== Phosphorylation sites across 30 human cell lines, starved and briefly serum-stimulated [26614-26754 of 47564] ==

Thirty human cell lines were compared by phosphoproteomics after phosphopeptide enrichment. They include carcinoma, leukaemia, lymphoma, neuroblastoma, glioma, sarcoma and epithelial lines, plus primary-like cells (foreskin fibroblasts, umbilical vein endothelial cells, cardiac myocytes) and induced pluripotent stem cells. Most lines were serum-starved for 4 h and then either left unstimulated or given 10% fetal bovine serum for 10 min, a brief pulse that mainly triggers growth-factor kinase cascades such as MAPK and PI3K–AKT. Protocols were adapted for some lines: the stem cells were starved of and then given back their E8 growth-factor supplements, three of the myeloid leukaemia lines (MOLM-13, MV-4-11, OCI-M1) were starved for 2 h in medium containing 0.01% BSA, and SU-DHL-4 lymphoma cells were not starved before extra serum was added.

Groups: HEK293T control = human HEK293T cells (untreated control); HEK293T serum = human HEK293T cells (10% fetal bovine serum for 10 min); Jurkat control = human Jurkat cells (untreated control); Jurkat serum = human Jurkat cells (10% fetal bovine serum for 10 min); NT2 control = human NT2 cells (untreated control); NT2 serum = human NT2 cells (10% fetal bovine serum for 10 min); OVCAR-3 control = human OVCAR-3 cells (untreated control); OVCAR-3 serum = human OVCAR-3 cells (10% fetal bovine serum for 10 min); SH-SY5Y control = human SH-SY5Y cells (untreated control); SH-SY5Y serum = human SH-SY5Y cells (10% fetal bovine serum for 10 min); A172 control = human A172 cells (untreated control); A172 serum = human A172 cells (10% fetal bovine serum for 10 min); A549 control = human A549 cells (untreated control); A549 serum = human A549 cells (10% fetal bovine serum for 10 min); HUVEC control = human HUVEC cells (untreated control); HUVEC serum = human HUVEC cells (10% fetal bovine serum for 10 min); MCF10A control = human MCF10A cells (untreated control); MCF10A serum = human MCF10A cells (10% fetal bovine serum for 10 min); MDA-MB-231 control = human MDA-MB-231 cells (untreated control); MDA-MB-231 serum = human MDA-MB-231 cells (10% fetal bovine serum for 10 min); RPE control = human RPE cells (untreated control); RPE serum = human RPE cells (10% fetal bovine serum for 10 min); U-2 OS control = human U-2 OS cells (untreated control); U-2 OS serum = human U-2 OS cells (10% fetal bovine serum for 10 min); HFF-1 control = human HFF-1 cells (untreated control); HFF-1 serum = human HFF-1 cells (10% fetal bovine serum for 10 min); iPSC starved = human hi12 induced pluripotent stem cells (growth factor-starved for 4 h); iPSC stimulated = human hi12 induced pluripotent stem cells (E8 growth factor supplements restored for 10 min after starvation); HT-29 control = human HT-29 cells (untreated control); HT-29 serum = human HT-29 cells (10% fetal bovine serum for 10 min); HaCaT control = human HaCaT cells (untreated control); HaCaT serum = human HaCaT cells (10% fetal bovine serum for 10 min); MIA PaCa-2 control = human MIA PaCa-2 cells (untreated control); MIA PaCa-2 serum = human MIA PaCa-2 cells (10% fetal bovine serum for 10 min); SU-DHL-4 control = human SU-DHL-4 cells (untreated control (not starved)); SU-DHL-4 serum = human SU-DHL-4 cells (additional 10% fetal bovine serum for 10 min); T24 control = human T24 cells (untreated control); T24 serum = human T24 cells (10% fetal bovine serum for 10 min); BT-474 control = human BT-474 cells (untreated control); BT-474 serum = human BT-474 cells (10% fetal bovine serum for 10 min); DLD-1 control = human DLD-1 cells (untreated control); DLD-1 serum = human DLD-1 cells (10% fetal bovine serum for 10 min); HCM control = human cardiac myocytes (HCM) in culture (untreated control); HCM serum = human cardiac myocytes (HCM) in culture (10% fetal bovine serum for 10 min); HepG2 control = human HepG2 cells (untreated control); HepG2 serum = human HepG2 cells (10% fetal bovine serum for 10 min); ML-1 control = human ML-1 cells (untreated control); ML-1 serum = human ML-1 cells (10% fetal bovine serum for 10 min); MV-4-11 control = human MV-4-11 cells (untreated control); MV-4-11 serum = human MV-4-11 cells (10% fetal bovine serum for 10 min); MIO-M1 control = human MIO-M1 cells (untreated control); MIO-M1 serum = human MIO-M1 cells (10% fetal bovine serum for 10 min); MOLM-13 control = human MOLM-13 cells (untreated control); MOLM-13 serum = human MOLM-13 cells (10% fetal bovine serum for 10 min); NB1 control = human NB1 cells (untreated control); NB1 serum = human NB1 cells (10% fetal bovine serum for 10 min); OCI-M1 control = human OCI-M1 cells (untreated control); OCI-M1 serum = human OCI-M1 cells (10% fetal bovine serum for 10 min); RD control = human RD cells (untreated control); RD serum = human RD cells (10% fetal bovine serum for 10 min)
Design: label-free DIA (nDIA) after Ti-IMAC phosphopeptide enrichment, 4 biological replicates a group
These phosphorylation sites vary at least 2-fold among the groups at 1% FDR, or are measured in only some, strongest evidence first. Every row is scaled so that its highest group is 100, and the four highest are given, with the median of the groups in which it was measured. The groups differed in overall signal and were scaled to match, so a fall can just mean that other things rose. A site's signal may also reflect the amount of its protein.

ZNF462 S2402, Zinc finger protein 462 [Q96JM2] [iPSC stimulated (100), iPSC starved (76), NT2 serum (29), NT2 control (26), median of 18 (7)]
ADH5 S21, Alcohol dehydrogenase class-3 [P11766] [MOLM-13 serum (100), MOLM-13 control (87), HepG2 control (54), ML-1 control (54), median of 32 (14)]
STK26 S34, Serine/threonine-protein kinase 26 [Q9P289] [SU-DHL-4 control (100), SU-DHL-4 serum (62), OCI-M1 control (45), OCI-M1 serum (29), median of 6 (29)]
RPL6 S143, Large ribosomal subunit protein eL6 [Q02878] [MOLM-13 serum (100), MOLM-13 control (73), MCF10A serum (45), SU-DHL-4 control (26), median of 16 (7)]
RLF S632, Zinc finger protein Rlf [Q13129] [NT2 control (100), NT2 serum (82), SU-DHL-4 control (81), U-2 OS serum (79), median of 60 (47)]
ATF2 S328, Cyclic AMP-dependent transcription factor ATF-2 [P15336] [HepG2 serum (100), HepG2 control (95), NB1 serum (75), NB1 control (69), median of 60 (45)]
STXBP5L S793, Syntaxin-binding protein 5-like [Q9Y2K9] [SH-SY5Y control (100), NB1 control (91), NB1 serum (88), SH-SY5Y serum (74), median of 10 (6)]
PFAS S2, Phosphoribosylformylglycinamidine synthase [O15067] [MOLM-13 control (100), HaCaT control (91), HaCaT serum (71), A549 control (54), median of 28 (17)]
ARHGEF17 S63, Rho guanine nucleotide exchange factor 17 [Q96PE2] [OVCAR-3 serum (100), MIO-M1 serum (71), OVCAR-3 control (65), HCM serum (23), median of 10 (14)]
ALPK1 S721, Alpha-protein kinase 1 [Q96QP1] [HT-29 control (100), HT-29 serum (61), HCM serum (52), HCM control (49), median of 20 (19)]
PLCH1 S982, 1-phosphatidylinositol 4,5-bisphosphate phosphodiesterase eta-1 [Q4KWH8] [A549 serum (100), A549 control (18), OVCAR-3 control (17), OVCAR-3 serum (16), median of 10 (15)]
KPNA2 S77, Importin subunit alpha-1 [P52292] [Jurkat serum (100), Jurkat control (44), NT2 serum (29), OCI-M1 serum (25), median of 14 (18)]
IARS1 S1047, Isoleucine--tRNA ligase, cytoplasmic [P41252] [HepG2 control (100), HepG2 serum (78), NB1 serum (66), MCF10A control (66), median of 60 (29)]
TAF3 S229, Transcription initiation factor TFIID subunit 3 [Q5VWG9] [Jurkat serum (100), SH-SY5Y serum (89), BT-474 serum (85), iPSC starved (82), median of 60 (47)]
ATXN2 S772, Ataxin-2 [Q99700] [MDA-MB-231 serum (100), HEK293T control (99), MDA-MB-231 control (91), HEK293T serum (90), median of 60 (56)]
CPEB4 S332, Cytoplasmic polyadenylation element-binding protein 4 [Q17RY0] [BT-474 control (100), BT-474 serum (89), NB1 serum (74), NB1 control (72), median of 26 (15)]
AKAP6 S1595, A-kinase anchor protein 6 [Q13023] [OVCAR-3 serum (100), RD serum (87), RD control (73), OVCAR-3 control (71), median of 14 (9)]
TRAF5 S19, TNF receptor-associated factor 5 [O00463] [MCF10A serum (100), Jurkat serum (65), A172 serum (64), RPE serum (61), median of 18 (15)]
FERMT3 S595, Fermitin family homolog 3 [Q86UX7] [SU-DHL-4 control (100), SU-DHL-4 serum (83), HUVEC control (<1), HUVEC serum (<1)]
MAML2 S175, Mastermind-like protein 2 [Q8IZL2] [T24 control (100), OVCAR-3 control (62), RD serum (49), RD control (48), median of 26 (22)]
PRAF2 S19, PRA1 family protein 2 [O60831] [NB1 control (100), NB1 serum (74), ML-1 control (63), ML-1 serum (41), median of 12 (17)]
PUM1 S709, Pumilio homolog 1 [Q14671] [MIA PaCa-2 serum (100), NT2 control (92), MCF10A control (90), HepG2 control (81), median of 60 (39)]
SOX5 S408, Transcription factor SOX-5 [P35711] [OVCAR-3 control (100), OVCAR-3 serum (80), HepG2 control (60), HEK293T control (8), median of 8 (6)]
ANXA2 S92, Annexin A2 [P07355] [HFF-1 serum (100), HaCaT control (64), ML-1 control (60), HFF-1 control (54), median of 30 (17)]
MAP1S S582, Microtubule-associated protein 1S [Q66K74] [NT2 control (100), HUVEC serum (94), HUVEC control (88), SH-SY5Y control (73), median of 60 (26)]
CSTF2 S120, Cleavage stimulation factor subunit 2 [P33240] [U-2 OS serum (100), MOLM-13 control (93), U-2 OS control (92), OCI-M1 control (86), median of 10 (34)]
ANKS1A S541, Ankyrin repeat and SAM domain-containing protein 1A [Q92625] [HepG2 serum (100), ML-1 control (81), ML-1 serum (49), MIO-M1 serum (43), median of 10 (16)]
NHS S1046, Actin remodeling regulator NHS [Q6T4R5] [DLD-1 control (100), DLD-1 serum (69), A549 control (58), HCM control (56), median of 24 (16)]
DOCK2 S1592, Dedicator of cytokinesis protein 2 [Q92608] [SU-DHL-4 control (100), SU-DHL-4 serum (90), Jurkat control (2), Jurkat serum (1)]
PDPK2P S214, Putative 3-phosphoinositide-dependent protein kinase 2 [Q6A1A2] [HepG2 serum (100), HepG2 control (93), HFF-1 control (75), HFF-1 serum (70), median of 60 (40)]
PAK4 T187, Serine/threonine-protein kinase PAK 4 [O96013] [HepG2 serum (100), T24 control (93), HepG2 control (92), MIO-M1 control (57), median of 12 (27)]
PUM2 S182, Pumilio homolog 2 [Q8TB72] [SU-DHL-4 control (100), SU-DHL-4 serum (91), Jurkat control (86), MIA PaCa-2 serum (73), median of 60 (36)]
SLC7A14 S488, Solute carrier family 7 member 14 [Q8TBB6] [NB1 serum (100), NB1 control (91), HUVEC serum (51), HUVEC control (45), median of 10 (19)]
MYH9 T1151, Myosin-9 [P35579] [T24 serum (100), MOLM-13 serum (44), MDA-MB-231 serum (39), OCI-M1 control (32), median of 34 (10)]
ICE1 S939, Little elongation complex subunit 1 [Q9Y2F5] [iPSC starved (100), iPSC stimulated (77), U-2 OS control (59), Jurkat control (47), median of 18 (27)]
CSF2RB S568, Cytokine receptor common subunit beta [P32927] [OCI-M1 control (100), OCI-M1 serum (99), MV-4-11 serum (20), MV-4-11 control (18), median of 6 (18)]
PDZD2 S1953, PDZ domain-containing protein 2 [O15018] [MCF10A serum (100), BT-474 serum (85), NB1 control (75), NB1 serum (73), median of 12 (10)]
DENND1A S536, DENN domain-containing protein 1A [Q8TEH3] [OVCAR-3 serum (100), MV-4-11 control (90), U-2 OS serum (89), MV-4-11 serum (76), median of 10 (28)]
IQSEC2 S474, IQ motif and SEC7 domain-containing protein 2 [Q5JU85] [A172 serum (100), MCF10A serum (90), HaCaT serum (88), iPSC stimulated (63), median of 26 (28)]
AFF1 T372, AF4/FMR2 family member 1 [P51825] [HaCaT serum (100), iPSC stimulated (76), HaCaT control (51), A549 control (47), median of 30 (9)]
LAS1L T423, Ribosomal biogenesis protein LAS1L [Q9Y4W2] [MCF10A control (100), MCF10A serum (76), HCM serum (32), NT2 serum (17), median of 14 (5)]
PALM S249, Paralemmin-1 [O75781] [A172 control (100), A172 serum (41), NB1 serum (15), NB1 control (14), median of 14 (7)]
CBFA2T3 S65, Protein CBFA2T3 [O75081] [OCI-M1 serum (100), OCI-M1 control (98), MV-4-11 serum (26), MV-4-11 control (25), median of 8 (21)]
KDM1A S849, Lysine-specific histone demethylase 1A [O60341] [SH-SY5Y control (100), SH-SY5Y serum (98), OCI-M1 control (88), OCI-M1 serum (85), median of 60 (37)]
MCMBP S154, Mini-chromosome maintenance complex-binding protein [Q9BTE3] [MCF10A control (100), NT2 control (93), HEK293T control (88), HEK293T serum (87), median of 60 (66)]
U2AF2 S223, Splicing factor U2AF 65 kDa subunit [P26368] [MOLM-13 serum (100), MOLM-13 control (72), SU-DHL-4 control (55), SU-DHL-4 serum (54), median of 10 (12)]
CDK13 S383, Cyclin-dependent kinase 13 [Q14004] [SU-DHL-4 serum (100), SU-DHL-4 control (93), MV-4-11 serum (87), Jurkat serum (85), median of 60 (46)]
DDX17 S672, Probable ATP-dependent RNA helicase DDX17 [Q92841] [SU-DHL-4 control (100), SU-DHL-4 serum (91), HT-29 serum (90), HEK293T control (84), median of 24 (47)]
PTPN11 S558, Tyrosine-protein phosphatase non-receptor type 11 [Q06124] [HCM control (100), MV-4-11 serum (100), MV-4-11 control (98), ML-1 control (90), median of 60 (52)]
RALBP1 T387, RalA-binding protein 1 [Q15311] [HCM control (100), HCM serum (66), MV-4-11 control (40), MIO-M1 control (10), median of 6 (10)]
CUSTOS S223, Protein CUSTOS [Q96C57] [HT-29 control (100), HCM control (71), HCM serum (27), HT-29 serum (16), median of 12 (6)]
SH3RF2 S112, E3 ubiquitin-protein ligase SH3RF2 [Q8TEC5] [MCF10A serum (100), MCF10A control (98), A549 control (31), A549 serum (28), median of 6 (28)]
NUSAP1 S247, Nucleolar and spindle-associated protein 1 [Q9BXS6] [HT-29 serum (100), T24 control (97), HT-29 control (68), HaCaT serum (44), median of 14 (20)]
KMT2B T569, Histone-lysine N-methyltransferase 2B [Q9UMN6] [U-2 OS control (100), U-2 OS serum (<1)]
TBC1D1 S211, TBC1 domain family member 1 [Q86TI0] [U-2 OS serum (100), U-2 OS control (92), HUVEC serum (34), OCI-M1 control (21), median of 14 (12)]
EIF2B5 T560, Translation initiation factor eIF2B subunit epsilon [Q13144] [MOLM-13 serum (100), MOLM-13 control (80), SU-DHL-4 control (31), SU-DHL-4 serum (22), median of 10 (10)]
CD2AP S80, CD2-associated protein [Q9Y5K6] [OVCAR-3 control (100), HepG2 serum (62), OVCAR-3 serum (52), HepG2 control (30), median of 20 (9)]
CHAMP1 T523, Chromosome alignment-maintaining phosphoprotein 1 [Q96JM3] [BT-474 serum (100), NB1 control (35), BT-474 control (32), NB1 serum (28), median of 8 (15)]
TCF4 S87, Transcription factor 4 [P15884] [RD serum (100), RPE control (93), RD control (85), OCI-M1 serum (59), median of 10 (21)]
CLASP2 S1294, CLIP-associating protein 2 [O75122] [Jurkat serum (100), Jurkat control (85), SH-SY5Y serum (59), SH-SY5Y control (41), median of 20 (12)]
SNTA1 S200, Alpha-1-syntrophin [Q13424] [ML-1 control (100), HepG2 control (91), U-2 OS control (88), HepG2 serum (80), median of 24 (44)]
BCL11B S358, B-cell lymphoma/leukemia 11B [Q9C0K0] [Jurkat serum (100), Jurkat control (94), U-2 OS control (2), U-2 OS serum (2), median of 6 (2)]
WDR26 S121, WD repeat-containing protein 26 [Q9H7D7] [MCF10A control (100), HFF-1 control (86), HUVEC control (84), MCF10A serum (77), median of 60 (35)]
FBXL7 T30, F-box/LRR-repeat protein 7 [Q9UJT9] [SH-SY5Y serum (100), SH-SY5Y control (100), MIO-M1 control (76), NB1 control (75), median of 6 (75)]
ZFHX4 S1069, Zinc finger homeobox protein 4 [Q86UP3] [SH-SY5Y serum (100), RD serum (74), U-2 OS serum (56), HEK293T serum (48), median of 24 (25)]
AHNAK2 S2353, Protein AHNAK2 [Q8IVF2] [MCF10A serum (100), MCF10A control (27), HaCaT serum (23), RPE serum (13), median of 8 (6)]
KDR S1227, Vascular endothelial growth factor receptor 2 [P35968] [HUVEC serum (100), HUVEC control (43), NT2 serum (24), NT2 control (20), median of 6 (20)]
MED26 S7, Mediator of RNA polymerase II transcription subunit 26 [O95402] [NT2 control (100), NT2 serum (87), Jurkat control (76), Jurkat serum (75), median of 56 (41)]
KALRN S2262, Kalirin [O60229] [HepG2 control (100), HepG2 serum (87), ML-1 control (17), DLD-1 control (15), median of 8 (7)]
PPFIBP1 S562, Liprin-beta-1 [Q86W92] [HCM serum (100), HFF-1 serum (83), MIO-M1 serum (70), RPE serum (49), median of 16 (19)]
C2CD2L S468, Phospholipid transfer protein C2CD2L [O14523] [Jurkat control (100), SU-DHL-4 serum (66), SU-DHL-4 control (65), MDA-MB-231 control (59), median of 26 (27)]
TMEM245 S877, Transmembrane protein 245 [Q9H330] [HCM control (100), A549 control (91), OVCAR-3 control (57), A549 serum (48), median of 18 (19)]
TMEM92 S102, Transmembrane protein 92 [Q6UXU6] [MDA-MB-231 serum (100), A172 serum (65), A172 control (65), MDA-MB-231 control (32), median of 14 (7)]
MXRA7 T158, Matrix-remodeling-associated protein 7 [P84157] [HCM control (100), HCM serum (49), HEK293T serum (12), MIA PaCa-2 control (8), median of 8 (5)]
PHACTR4 T462, Phosphatase and actin regulator 4 [Q8IZ21] [MIA PaCa-2 serum (100), MDA-MB-231 serum (72), MV-4-11 control (61), NT2 control (59), median of 18 (34)]
DNMBP S689, Dynamin-binding protein [Q6XZF7] [RD serum (100), RD control (94), ML-1 control (75), ML-1 serum (74), median of 18 (56)]
WDR20 S434, WD repeat-containing protein 20 [Q8TBZ3] [HFF-1 serum (100), HCM serum (82), RPE serum (73), HFF-1 control (61), median of 60 (33)]
CCDC88A S245, Girdin [Q3V6T2] [SU-DHL-4 control (100), SU-DHL-4 serum (99), NB1 serum (32), NT2 control (17), median of 14 (13)]
ZNF423 S614, Zinc finger protein 423 [Q2M1K9] [NT2 control (100), NT2 serum (78), NB1 control (57), NB1 serum (27), median of 14 (14)]
ZNF609 S452, Zinc finger protein 609 [O15014] [U-2 OS serum (100), SH-SY5Y control (99), SH-SY5Y serum (92), RD serum (84), median of 36 (23)]
WNK3 S1329, Serine/threonine-protein kinase WNK3 [Q9BYP7] [iPSC starved (100), iPSC stimulated (86), NT2 serum (60), ML-1 serum (51), median of 20 (22)]
DHRS2 S231, Dehydrogenase/reductase SDR family member 2, mitochondrial [Q13268] [HepG2 serum (100), HepG2 control (99), U-2 OS control (33), U-2 OS serum (29), median of 6 (29)]
WDR44 T880, WD repeat-containing protein 44 [Q5JSH3] [MDA-MB-231 serum (100), iPSC starved (67), iPSC stimulated (55), OCI-M1 control (46), median of 24 (14)]
N4BP1 T242, NEDD4-binding protein 1 [O75113] [HaCaT control (100), HepG2 control (88), HFF-1 control (87), MIO-M1 control (87), median of 60 (42)]
LSR S510, Lipolysis-stimulated lipoprotein receptor [Q86X29] [OVCAR-3 control (100), OVCAR-3 serum (80), iPSC starved (44), iPSC stimulated (<1)]
ZKSCAN1 S223, Zinc finger protein with KRAB and SCAN domains 1 [P17029] [SH-SY5Y serum (100), SH-SY5Y control (30), HUVEC control (25), ML-1 serum (23), median of 22 (6)]
ACTN1 S284, Alpha-actinin-1 [P12814] [RPE control (100), HUVEC control (94), RPE serum (53), A172 control (49), median of 26 (17)]
DENND4B S953, DENN domain-containing protein 4B [O75064] [OCI-M1 control (100), MOLM-13 control (82), MV-4-11 control (72), NB1 control (65), median of 50 (23)]
THAP4 T154, Peroxynitrite isomerase THAP4 [Q8WY91] [Jurkat serum (100), Jurkat control (94), OVCAR-3 serum (74), OVCAR-3 control (58), median of 6 (58)]
SCARF1 S753, Scavenger receptor class F member 1 [Q14162] [HUVEC control (100), HUVEC serum (90), iPSC starved (3), iPSC stimulated (3)]
FMN2 T493, Formin-2 [Q9NZ56] [HFF-1 serum (100), MIO-M1 serum (23), HFF-1 control (17), NB1 serum (15), median of 10 (4)]
CCAR2 T897, Cell cycle and apoptosis regulator protein 2 [Q8N163] [RD serum (100), RD control (99), OCI-M1 serum (44), ML-1 control (44), median of 24 (17)]
MAPK8IP3 T286, C-Jun-amino-terminal kinase-interacting protein 3 [Q9UPT6] [NB1 control (100), NB1 serum (98), SH-SY5Y serum (38), SH-SY5Y control (37), median of 14 (16)]
METAP2 S45, Methionine aminopeptidase 2 [P50579] [SU-DHL-4 control (100), SU-DHL-4 serum (90), HaCaT control (15), HEK293T control (13), median of 18 (7)]
TTBK2 S1103, Tau-tubulin kinase 2 [Q6IQ55] [NB1 control (100), NB1 serum (98), HUVEC control (37), A172 control (37), median of 20 (13)]
HCFC1 T1400, Host cell factor 1 [P51610] [MCF10A serum (100), iPSC stimulated (93), U-2 OS serum (91), HT-29 serum (71), median of 30 (41)]
EIF3B S83, Eukaryotic translation initiation factor 3 subunit B [P55884] [U-2 OS control (100), U-2 OS serum (<1)]
USP24 S2604, Ubiquitin carboxyl-terminal hydrolase 24 [Q9UPU5] [HFF-1 control (100), RPE control (96), OCI-M1 serum (96), HepG2 serum (95), median of 60 (61)]
APEH S187, Acylamino-acid-releasing enzyme [P13798] [iPSC stimulated (100), U-2 OS serum (93), iPSC starved (91), A549 control (88), median of 60 (49)]
PDHA2 S291, Pyruvate dehydrogenase E1 component subunit alpha, testis-specific form, mitochondrial [P29803] [SU-DHL-4 serum (100), SU-DHL-4 control (100), HepG2 serum (96), HepG2 control (92), median of 60 (37)]
PIK3C2A S1546, Phosphatidylinositol 4-phosphate 3-kinase C2 domain-containing subunit alpha [O00443] [HCM serum (100), HCM control (54), HT-29 serum (31), HaCaT serum (27), median of 8 (24)]
STUB1 S273, E3 ubiquitin-protein ligase CHIP [Q9UNE7] [DLD-1 control (100), HEK293T serum (98), DLD-1 serum (94), HEK293T control (85), median of 52 (31)]
ARFGAP1 S361, ADP-ribosylation factor GTPase-activating protein 1 [Q8N6T3] [RPE serum (100), MCF10A control (87), RPE control (83), HepG2 control (80), median of 60 (19)]
PHLDB2 S117, Pleckstrin homology-like domain family B member 2 [Q86SQ0] [HCM control (100), HCM serum (63), HFF-1 control (57), RD control (55), median of 16 (28)]
COPB2 S859, Coatomer subunit beta' [P35606] [HFF-1 control (100), HFF-1 serum (85), RPE serum (69), HCM serum (68), median of 60 (35)]
RPL9 S110, Large ribosomal subunit protein uL6 [P32969] [MOLM-13 serum (100), SU-DHL-4 control (97), HEK293T control (94), HEK293T serum (89), median of 16 (32)]
TRIM28 S624, Transcription intermediary factor 1-beta [Q13263] [MV-4-11 serum (100), MV-4-11 control (89), RD control (85), MOLM-13 control (58), median of 22 (24)]
FXR1 T401, RNA-binding protein FXR1 [P51114] [NT2 serum (100), NT2 control (54), U-2 OS serum (41), HUVEC control (22), median of 14 (12)]
PCBP2 S189, Poly(rC)-binding protein 2 [Q15366] [HFF-1 control (100), OVCAR-3 control (87), A172 control (75), RPE control (73), median of 60 (40)]
SNRNP200 S1794, U5 small nuclear ribonucleoprotein 200 kDa helicase [O75643] [Jurkat serum (100), Jurkat control (97), SH-SY5Y serum (64), U-2 OS control (58), median of 32 (29)]
PKM S37, Pyruvate kinase PKM [P14618] [MCF10A control (100), HFF-1 control (98), RPE control (91), A549 control (86), median of 60 (48)]
CLDN10 S202, Claudin-10 [P78369] [NT2 control (100), NT2 serum (78), iPSC starved (4), iPSC stimulated (3), median of 6 (3)]
EIF3A S882, Eukaryotic translation initiation factor 3 subunit A [Q14152] [MIA PaCa-2 serum (100), SH-SY5Y serum (93), MIA PaCa-2 control (92), MIO-M1 control (86), median of 56 (59)]
IRS4 S439, Insulin receptor substrate 4 [O14654] [HEK293T serum (100), HEK293T control (95), iPSC stimulated (2), iPSC starved (1)]
PEX14 S275, Peroxisomal membrane protein PEX14 [O75381] [HEK293T control (100), HEK293T serum (97), NT2 control (69), SU-DHL-4 control (63), median of 58 (38)]
PABPC1 T635, Polyadenylate-binding protein 1 [P11940] [MOLM-13 control (100), MOLM-13 serum (95), SH-SY5Y serum (52), SH-SY5Y control (43), median of 20 (27)]
BCL2L11 S118, Bcl-2-like protein 11 [O43521] [BT-474 control (100), BT-474 serum (72), OCI-M1 control (63), SU-DHL-4 control (44), median of 18 (11)]
PPCS S199, Phosphopantothenate--cysteine ligase [Q9HAB8] [U-2 OS control (100), MIO-M1 serum (74), MIO-M1 control (48), BT-474 serum (46), median of 20 (10)]
PDS5B S1140, Sister chromatid cohesion protein PDS5 homolog B [Q9NTI5] [BT-474 control (100), T24 control (97), MOLM-13 control (67), Jurkat serum (53), median of 18 (14)]
PAK4 S474, Serine/threonine-protein kinase PAK 4 [O96013] [OVCAR-3 control (100), A549 control (93), A549 serum (87), BT-474 control (76), median of 60 (43)]
PITPNM2 S324, Membrane-associated phosphatidylinositol transfer protein 2 [Q9BZ72] [RPE control (100), HUVEC serum (81), HUVEC control (79), RPE serum (67), median of 30 (30)]
LDHA T74, L-lactate dehydrogenase A chain [P00338] [A549 control (100), HepG2 control (45), ML-1 control (41), HepG2 serum (24), median of 14 (6)]
NUDCD1 S373, NudC domain-containing protein 1 [Q96RS6] [MDA-MB-231 serum (100), OCI-M1 control (91), MDA-MB-231 control (84), RD serum (78), median of 20 (46)]
SYTL5 S211, Synaptotagmin-like protein 5 [Q8TDW5] [BT-474 control (100), ML-1 control (44), BT-474 serum (42), ML-1 serum (28), median of 16 (10)]
EIF5B S1168, Eukaryotic translation initiation factor 5B [O60841] [MIA PaCa-2 serum (100), MIA PaCa-2 control (88), Jurkat control (78), HT-29 control (70), median of 60 (41)]
POGZ T435, Pogo transposable element with ZNF domain [Q7Z3K3] [NB1 serum (100), NB1 control (54), SU-DHL-4 serum (23), T24 serum (20), median of 6 (20)]
TFE3 S149, Transcription factor E3 [P19532] [MDA-MB-231 serum (100), T24 serum (86), U-2 OS control (78), MDA-MB-231 control (73), median of 8 (63)]
ZMYND8 S495, MYND-type zinc finger-containing chromatin reader ZMYND8 [Q9ULU4] [HT-29 control (100), HT-29 serum (91), HepG2 control (91), A549 control (89), median of 60 (53)]
SLC12A7 S62, Solute carrier family 12 member 7 [Q9Y666] [U-2 OS serum (100), U-2 OS control (79), iPSC stimulated (29), OVCAR-3 serum (28), median of 30 (8)]
RBBP6 S1277, E3 ubiquitin-protein ligase RBBP6 [Q7Z6E9] [HepG2 serum (100), HepG2 control (95), MCF10A control (93), NT2 control (92), median of 60 (48)]
SIGLEC10 S630, Sialic acid-binding Ig-like lectin 10 [Q96LC7] [SU-DHL-4 control (100), SU-DHL-4 serum (87), MV-4-11 control (16), OCI-M1 control (15), median of 8 (12)]
MARK2 S569, Serine/threonine-protein kinase MARK2 [Q7KZI7] [BT-474 serum (100), BT-474 control (73), HT-29 serum (63), HUVEC serum (56), median of 34 (25)]
SLC4A10 S89, Sodium-driven chloride bicarbonate exchanger [Q6U841] [OVCAR-3 serum (100), OVCAR-3 control (90), RPE serum (4), RPE control (2), median of 6 (2)]
SECISBP2L S344, Selenocysteine insertion sequence-binding protein 2-like [Q93073] [MIO-M1 serum (100), MIO-M1 control (71), T24 control (62), HCM control (45), median of 16 (21)]
ARFGAP3 S274, ADP-ribosylation factor GTPase-activating protein 3 [Q9NP61] [HFF-1 control (100), HCM control (97), HCM serum (85), ML-1 control (48), median of 18 (17)]
CCDC6 S240, Coiled-coil domain-containing protein 6 [Q16204] [HUVEC control (100), HUVEC serum (81), A172 control (80), HFF-1 serum (68), median of 60 (37)]
MTCL3 S59, Microtubule cross-linking factor 3 [Q5TF21] [NB1 control (100), NB1 serum (61), SH-SY5Y control (40), SH-SY5Y serum (37), median of 6 (37)]
NES S702, Nestin [P48681] [NT2 control (100), SH-SY5Y control (69), A172 serum (61), A172 control (60), median of 24 (12)]
DGKD S731, Diacylglycerol kinase delta [Q16760] [ML-1 control (100), HCM control (77), RD control (70), BT-474 serum (51), median of 22 (28)]
MACF1 Y2003, Microtubule-actin cross-linking factor 1, isoforms 1/2/3/4/5 [Q9UPN3] [MIO-M1 serum (100), ML-1 control (32), T24 control (11), MIA PaCa-2 control (9), median of 8 (5)]
SIPA1L1 S1600, Signal-induced proliferation-associated 1-like protein 1 [O43166] [iPSC stimulated (100), iPSC starved (77), DLD-1 control (69), HT-29 control (61), median of 10 (56)]